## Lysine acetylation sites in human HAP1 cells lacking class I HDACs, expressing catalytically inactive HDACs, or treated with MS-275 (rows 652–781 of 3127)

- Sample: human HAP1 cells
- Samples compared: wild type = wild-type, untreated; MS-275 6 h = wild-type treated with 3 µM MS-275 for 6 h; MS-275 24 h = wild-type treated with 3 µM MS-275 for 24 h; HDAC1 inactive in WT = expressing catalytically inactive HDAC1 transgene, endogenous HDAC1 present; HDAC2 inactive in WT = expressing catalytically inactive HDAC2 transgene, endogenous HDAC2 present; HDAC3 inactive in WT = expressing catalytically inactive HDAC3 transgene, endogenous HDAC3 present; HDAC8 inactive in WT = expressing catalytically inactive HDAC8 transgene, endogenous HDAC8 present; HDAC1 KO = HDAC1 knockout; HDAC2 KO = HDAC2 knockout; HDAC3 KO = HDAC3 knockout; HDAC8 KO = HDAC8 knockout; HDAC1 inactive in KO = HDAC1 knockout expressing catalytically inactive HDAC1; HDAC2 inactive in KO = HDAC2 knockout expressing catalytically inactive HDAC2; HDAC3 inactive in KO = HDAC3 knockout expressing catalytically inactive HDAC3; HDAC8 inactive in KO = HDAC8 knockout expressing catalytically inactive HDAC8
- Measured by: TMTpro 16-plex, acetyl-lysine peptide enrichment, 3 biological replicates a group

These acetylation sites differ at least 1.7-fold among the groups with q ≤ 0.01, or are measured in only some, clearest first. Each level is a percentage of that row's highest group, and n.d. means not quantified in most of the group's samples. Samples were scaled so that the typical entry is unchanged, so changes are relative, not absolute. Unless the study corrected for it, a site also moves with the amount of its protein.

Gene	Residue	Accession	Description	wild type	MS-275 6 h	MS-275 24 h	HDAC1 inactive in WT	HDAC2 inactive in WT	HDAC3 inactive in WT	HDAC8 inactive in WT	HDAC1 KO	HDAC2 KO	HDAC3 KO	HDAC8 KO	HDAC1 inactive in KO	HDAC2 inactive in KO	HDAC3 inactive in KO	HDAC8 inactive in KO
HMBS	K128	P08397	Porphobilinogen deaminase	78	73	72	78	69	56	63	69	71	47	63	65	59	45	100
CENPF	K1341	P49454	Centromere protein F	50	39	32	55	52	69	40	41	33	64	46	46	67	100	55
TOP2A	K1286	P11388	DNA topoisomerase 2-alpha	50	60	100	65	52	56	39	49	45	63	44	61	62	70	58
HMGB3	K165	O15347	High mobility group protein B3	61	54	45	69	62	44	47	65	59	32	74	100	82	35	84
PGM2	K491	Q96G03	Phosphopentomutase	99	98	97	96	100	70	93	76	92	58	77	95	77	52	79
CASP7	K177	P55210	Caspase-7	75	71	71	84	100	59	81	61	75	45	72	78	74	47	56
IDH3A	K336	P50213	Isocitrate dehydrogenase [NAD] subunit alpha, mitochondrial	92	94	92	86	79	67	99	88	100	47	88	95	74	52	65
HMGN5	K101	P82970	High mobility group nucleosome-binding domain-containing protein 5	48	42	45	61	60	55	46	48	57	47	45	100	46	38	61
ZNF618	K851	Q5T7W0	Zinc finger protein 618	44	57	53	64	65	53	38	40	39	42	30	61	100	50	50
VAT1	K61	Q99536	Synaptic vesicle membrane protein VAT-1 homolog	54	55	57	47	51	52	82	52	52	80	54	50	44	100	55
EDC3	K139	Q96F86	Enhancer of mRNA-decapping protein 3	46	61	100	53	42	51	41	41	55	51	36	60	47	55	48
MED12L	K91	Q86YW9	Mediator of RNA polymerase II transcription subunit 12-like protein	46	38	55	46	57	72	45	43	36	85	62	59	81	100	66
SMARCC1	K608	Q92922	SWI/SNF complex subunit SMARCC1	47	66	65	49	43	62	43	47	46	94	42	48	64	100	55
MGA	K2698	Q8IWI9	MAX gene-associated protein	52	48	47	56	55	96	43	45	32	91	50	62	87	100	58
BCAP31	K148	P51572	B-cell receptor-associated protein 31	54	60	56	57	53	56	58	93	100	58	87	78	62	55	88
EIF3B	K552	P55884	Eukaryotic translation initiation factor 3 subunit B	67	59	64	56	56	100	52	53	50	91	53	48	67	93	61
MTMR1	K237	Q13613	Phosphatidylinositol-3-phosphate phosphatase MTMR1	74	68	65	77	75	63	70	88	100	53	86	88	77	52	74
TPM1	K48	P09493	Tropomyosin alpha-1 chain	61	66	62	42	50	65	84	100	65	48	90	57	63	36	70
FUBP1	K312	Q96AE4	Far upstream element-binding protein 1	49	53	44	57	49	56	50	51	55	45	56	100	51	45	65
AKAP12	K1298	Q02952	A-kinase anchor protein 12	66	67	71	58	56	100	70	72	55	67	81	48	62	63	77
NOLC1	K579	Q14978	Nucleolar and coiled-body phosphoprotein 1	47	62	100	47	47	62	44	50	45	69	44	52	64	69	54
FMR1	K128	Q06787	Fragile X messenger ribonucleoprotein 1	75	84	81	80	75	55	96	85	100	50	76	79	53	47	73
ACAT1	K202	P24752	Acetyl-CoA acetyltransferase, mitochondrial	76	73	93	100	68	63	84	62	74	51	64	83	67	51	40
GMPS	K457	P49915	GMP synthase [glutamine-hydrolyzing]	64	58	57	68	63	75	57	54	54	100	57	61	65	100	65
ASNS	K203	P08243	Asparagine synthetase [glutamine-hydrolyzing]	71	74	93	68	66	100	62	57	51	77	58	55	62	79	59
BAG6	K1049	P46379	Large proline-rich protein BAG6	53	67	100	77	77	64	45	42	45	58	39	64	93	58	55
VIM	K373	P08670	Vimentin	58	59	61	52	48	51	57	69	60	95	76	52	48	100	62
IDH2	K384	P48735	Isocitrate dehydrogenase [NADP], mitochondrial	57	58	63	73	82	42	100	62	82	44	60	82	63	44	45
SAFB	K83	Q15424	Scaffold attachment factor B1	46	55	59	65	52	75	41	47	40	92	40	76	78	100	64
TXNDC5	K140	Q8NBS9	Thioredoxin domain-containing protein 5	44	46	42	46	50	53	52	57	58	100	56	56	57	88	57
RAI1	K675	Q7Z5J4	Retinoic acid-induced protein 1	52	45	34	52	48	89	48	49	44	88	54	53	70	100	57
PALM	K46	O75781	Paralemmin-1	67	64	69	62	67	46	100	67	93	52	68	70	57	41	53
BLVRA	K209	P53004	Biliverdin reductase A	83	86	88	100	84	60	84	70	78	45	65	78	68	46	61
ETS1	K245	P14921	Protein C-ets-1	42	43	74	77	78	69	40	40	42	93	52	61	100	90	47
PTPN2	K287	P17706	Tyrosine-protein phosphatase non-receptor type 2	62	60	61	52	53	61	55	64	100	58	59	52	98	59	57
PEX19	K52	P40855	Peroxisomal biogenesis factor 19	64	59	46	49	39	78	45	47	31	100	47	35	53	87	55
STMN1	K119	P16949	Stathmin	75	67	77	100	94	52	60	47	55	39	49	80	98	40	64
RBPMS	K60	Q93062	RNA-binding protein with multiple splicing	57	62	50	46	51	72	59	65	55	100	57	48	48	92	52
SH3BGRL	K17	O75368	Adapter SH3BGRL	78	71	74	100	84	47	73	52	62	41	58	77	53	46	58
CASP8AP2	K1343	Q9UKL3	CASP8-associated protein 2	63	47	26	62	60	100	50	60	44	85	61	60	93	80	59
FHL1	K22	Q13642	Four and a half LIM domains protein 1	62	57	78	99	100	59	69	47	61	54	55	89	69	64	51
PYGL	K29	P06737	Glycogen phosphorylase, liver form	87	77	98	92	89	61	92	67	100	47	58	71	55	52	62
TMSB15A	K39	P0CG34	Thymosin beta-15A	64	65	67	88	100	61	70	60	65	52	74	98	74	55	69
TOP2A	K1367	P11388	DNA topoisomerase 2-alpha	52	41	51	56	50	69	44	40	27	76	37	48	72	100	55
GLCCI1	K448	Q86VQ1	Glucocorticoid-induced transcript 1 protein	57	55	78	66	62	83	51	68	56	95	77	68	83	100	79
HMGB1	K59	P09429	High mobility group protein B1	69	65	57	81	66	60	59	63	75	48	62	100	71	46	69
FAM120C	K12	Q9NX05	Constitutive coactivator of PPAR-gamma-like protein 2	76	85	82	87	82	58	90	81	100	43	68	88	71	47	64
TSPYL1	K156	Q9H0U9	Testis-specific Y-encoded-like protein 1	53	52	64	56	63	79	57	58	55	92	64	58	57	100	51
ARHGDIA	K52	P52565	Rho GDP-dissociation inhibitor 1	100	94	86	95	98	60	98	73	95	45	93	85	70	42	66
SON	K139	P18583	Protein SON	56	51	37	51	54	92	59	66	54	95	65	51	72	100	78
ARRB2	K158	P32121	Beta-arrestin-2	78	83	100	86	82	69	80	61	66	50	62	79	82	49	52
AGL	K1358	P35573	Glycogen debranching enzyme	90	99	91	89	90	59	95	73	81	47	100	75	80	44	67
TXLNG	K494	Q9NUQ3	Gamma-taxilin	80	73	75	64	57	100	53	57	47	75	58	49	49	70	63
PRDX2	K29	P32119	Peroxiredoxin-2	100	100	88	87	86	63	98	79	98	50	74	76	72	48	71
MYC	K338	P01106	Myc proto-oncogene protein	55	63	100	57	56	66	35	33	26	41	40	56	59	47	53
MYBL1	K206	P10243	Myb-related protein A	49	46	86	57	74	63	42	35	35	48	47	71	100	58	49
BPHL	K257	Q86WA6	Serine hydrolase BPHL	61	68	83	90	72	41	81	64	100	36	56	97	60	42	55
ZNF292	K2537	O60281	Zinc finger protein 292	52	81	75	84	78	66	40	46	47	90	33	63	84	100	59
MAGED1	K182	Q9Y5V3	Melanoma-associated antigen D1	47	43	33	48	40	20	45	47	35	100	41	36	35	76	58
PUM3	K129	Q15397	Pumilio homolog 3	63	57	56	52	56	80	52	57	54	94	63	56	60	100	65
CKB	K313	P12277	Creatine kinase B-type	88	89	94	88	77	56	100	85	89	53	75	88	79	44	70
NOP9	K236	Q86U38	Nucleolar protein 9	54	60	47	52	54	73	69	74	67	89	77	56	54	100	81
FUBP3	K32	Q96I24	Far upstream element-binding protein 3	52	44	31	40	36	60	41	43	34	95	40	34	51	100	51
PPIG	K736	Q13427	Peptidyl-prolyl cis-trans isomerase G	61	60	60	56	47	68	52	65	67	100	55	55	67	98	71
FLNA	K626	P21333	Filamin-A	43	39	59	49	35	60	45	73	58	67	78	100	66	68	86
ARID1A	K1811	O14497	AT-rich interactive domain-containing protein 1A	57	46	38	53	55	76	49	45	39	100	50	49	55	92	55
GPD1L	K33	Q8N335	Glycerol-3-phosphate dehydrogenase 1-like protein	79	73	84	92	100	66	84	68	90	52	65	95	90	54	67
YTHDF2	K193	Q9Y5A9	YTH domain-containing family protein 2	53	52	45	40	47	79	45	40	34	100	42	38	55	92	52
TRIM9	K345	Q9C026	E3 ubiquitin-protein ligase TRIM9	80	79	100	98	90	66	66	64	75	47	54	66	49	47	58
BCOR	K615	Q6W2J9	BCL-6 corepressor	45	91	100	66	68	91	50	29	35	48	30	64	63	49	41
CARS1	K285	P49589	Cysteine--tRNA ligase, cytoplasmic	63	65	67	56	52	100	53	55	45	83	58	49	58	88	63
CHD4	K1398	Q14839	Chromodomain-helicase-DNA-binding protein 4	50	47	45	55	54	62	49	53	59	67	52	100	59	66	67
MYNN	K346	Q9NPC7	Myoneurin	44	46	100	57	46	79	43	39	35	50	43	48	45	46	44
PLEKHA2	K249	Q9HB19	Pleckstrin homology domain-containing family A member 2	83	81	83	94	100	69	73	77	74	47	100	84	78	61	83
TPX2	K158	Q9ULW0	Targeting protein for Xklp2	47	67	100	64	58	64	37	39	29	57	40	56	83	74	52
TWF1	K135	Q12792	Twinfilin-1	93	89	88	79	85	67	100	79	95	50	82	85	70	54	76
NUCB1	K410	Q02818	Nucleobindin-1	59	69	62	56	50	30	75	81	100	42	56	58	49	35	60
UQCRC2	K98	P22695	Cytochrome b-c1 complex subunit 2, mitochondrial	54	58	58	53	75	48	100	91	97	53	80	98	79	50	70
EYA4	K13	O95677	Protein phosphatase EYA4	76	66	65	100	94	77	72	65	62	42	73	86	94	49	78
PICALM	K570	Q13492	Phosphatidylinositol-binding clathrin assembly protein	61	58	61	40	41	75	39	51	33	100	51	33	56	82	55
HNRNPAB	K215	Q99729	Heterogeneous nuclear ribonucleoprotein A/B	56	54	52	49	53	64	60	52	66	100	60	57	47	88	51
FLNA	K906	P21333	Filamin-A	54	52	56	49	48	57	54	94	84	56	100	75	53	51	74
PDCD11	K1363	Q14690	Protein RRP5 homolog	47	36	44	42	43	69	50	38	36	83	42	47	50	100	46
RPL6	K8	Q02878	Large ribosomal subunit protein eL6	50	52	50	54	41	62	45	52	53	48	53	100	48	45	73
ZNF292	K2716	O60281	Zinc finger protein 292	50	69	57	62	56	66	44	43	44	93	40	57	69	100	48
SRI	K146	P30626	Sorcin	76	85	75	95	78	52	87	73	100	42	67	80	67	37	57
ALDH4A1	K99	P30038	Delta-1-pyrroline-5-carboxylate dehydrogenase, mitochondrial	61	59	56	78	77	46	78	56	69	43	64	100	94	49	54
SPCS2	K44	Q15005	Signal peptidase complex subunit 2	53	54	52	61	53	57	58	55	59	54	54	100	54	56	69
SON	K2055	P18583	Protein SON	60	49	33	52	50	100	51	63	49	94	65	52	65	95	63
RAI1	K1083	Q7Z5J4	Retinoic acid-induced protein 1	37	56	100	62	54	58	35	36	39	48	36	52	76	54	43
HIRIP3	K444	Q9BW71	HIRA-interacting protein 3	69	63	72	96	96	67	71	61	71	50	64	100	84	51	70
PRRC2C	K2701	Q9Y520	Protein PRRC2C	67	68	53	46	38	71	40	46	33	100	40	33	55	97	59
MLLT6	K1084	P55198	Protein AF-17	59	53	49	81	76	66	52	42	45	32	45	84	100	51	53
ACAT1	K124	P24752	Acetyl-CoA acetyltransferase, mitochondrial	66	67	79	100	64	58	71	55	65	46	70	73	68	48	36
MTMR1	K315	Q13613	Phosphatidylinositol-3-phosphate phosphatase MTMR1	53	53	43	56	63	52	60	81	100	44	74	99	75	48	74
PAK1	K63	Q13153	Serine/threonine-protein kinase PAK 1	50	51	60	96	100	57	53	39	41	41	45	68	95	49	51
ARID3B	K45	Q8IVW6	AT-rich interactive domain-containing protein 3B	46	43	38	41	43	83	44	48	41	81	69	42	57	100	68
FSCN1	K74	Q16658	Fascin	76	71	77	80	72	82	63	61	44	100	82	66	67	88	80
CHD1	K1330	O14646	Chromodomain-helicase-DNA-binding protein 1	47	60	100	63	56	75	42	44	41	61	44	60	77	75	62
FLNA	K120	P21333	Filamin-A	50	50	53	48	49	48	52	92	75	55	100	72	53	49	71
EZR	K344	P15311	Ezrin	66	66	77	49	52	77	51	68	50	63	100	45	39	49	60
IGF2BP1	K561	Q9NZI8	Insulin-like growth factor 2 mRNA-binding protein 1	58	62	53	49	51	73	54	68	57	100	86	47	55	85	72
SDHA	K624	P31040	Succinate dehydrogenase [ubiquinone] flavoprotein subunit, mitochondrial	70	79	71	73	74	53	75	73	100	42	62	86	71	42	64
DAP	K37	P51397	Death-associated protein 1	81	80	89	100	86	61	67	65	91	42	89	71	85	41	61
MTCH2	K100	Q9Y6C9	Mitochondrial carrier homolog 2	49	51	49	61	51	43	62	55	64	44	60	100	60	46	64
ME1	K516	P48163	NADP-dependent malic enzyme	76	68	72	67	71	100	60	69	45	63	83	54	57	69	78
ZNF646	K1191	O15015	Zinc finger protein 646	50	42	33	38	40	57	42	47	37	91	43	44	51	100	47
UBE2E3	K58	Q969T4	Ubiquitin-conjugating enzyme E2 E3	67	60	38	94	88	53	57	50	45	39	52	74	100	46	61
NPM1	K215	P06748	Nucleophosmin	45	45	47	51	52	62	52	44	45	97	40	63	72	100	58
PSMA7	K52	O14818	Proteasome subunit alpha type-7	75	72	100	86	84	70	70	72	70	54	66	77	84	53	64
GULP1	K105	Q9UBP9	PTB domain-containing engulfment adapter protein 1	53	56	47	52	52	71	51	66	52	100	70	56	74	91	76
RSL1D1	K395	O76021	Ribosomal L1 domain-containing protein 1	64	54	65	46	46	95	42	55	46	87	48	46	61	100	67
TOP1	K76	P11387	DNA topoisomerase 1	59	62	100	67	57	58	54	47	47	44	41	63	64	53	55
TRMT5	K490	Q32P41	tRNA (guanine(37)-N(1))-methyltransferase	56	71	100	68	59	69	44	42	38	54	37	55	71	56	49
CHD4	K304	Q14839	Chromodomain-helicase-DNA-binding protein 4	43	67	100	64	66	49	40	35	38	48	37	66	92	51	42
GTSF1	K21	Q8WW33	Gametocyte-specific factor 1	73	77	82	100	95	65	60	56	77	62	58	85	96	62	58
PYGB	K316	P11216	Glycogen phosphorylase, brain form	67	64	80	51	50	57	100	55	52	61	66	51	43	62	45
ARID3A	K461	Q99856	AT-rich interactive domain-containing protein 3A	52	48	52	54	56	86	44	48	37	97	56	52	83	100	63
U2SURP	K760	O15042	U2 snRNP-associated SURP motif-containing protein	59	87	57	41	36	100	44	91	71	97	46	48	64	97	99
DDX21	K110	Q9NR30	Nucleolar RNA helicase 2	66	65	97	64	49	86	50	63	45	89	54	65	75	100	69
DACH1	K232	Q9UI36	Dachshund homolog 1	87	89	78	95	86	72	87	89	100	54	92	93	73	57	69
PQBP1	K109	O60828	Polyglutamine-binding protein 1	63	65	46	47	46	85	48	54	39	96	48	49	51	100	58
RLF	K1740	Q13129	Zinc finger protein Rlf	59	52	35	59	48	96	38	51	45	97	50	54	70	100	55
USP9X	K1773	Q93008	Ubiquitin carboxyl-terminal hydrolase 9X	52	50	59	46	53	65	60	54	49	100	52	45	44	84	52
ACTB	K213	P60709	Actin, cytoplasmic 1	41	37	49	44	44	67	46	53	40	100	58	64	62	92	62
PUM1	K150	Q14671	Pumilio homolog 1	62	56	53	52	47	76	43	49	36	94	47	37	60	100	57
RPL26	K136	P61254	Large ribosomal subunit protein uL24	66	69	70	66	50	69	57	61	55	53	54	100	51	47	86
BCL7A	K196	Q4VC05	B-cell CLL/lymphoma 7 protein family member A	43	60	80	73	65	63	42	34	40	40	34	69	100	53	50
ZMYM3	K233	Q14202	Zinc finger MYM-type protein 3	51	41	38	58	58	68	41	49	40	100	54	78	51	97	56
IGF2BP1	K450	Q9NZI8	Insulin-like growth factor 2 mRNA-binding protein 1	62	61	59	54	54	70	55	70	59	100	94	51	59	87	77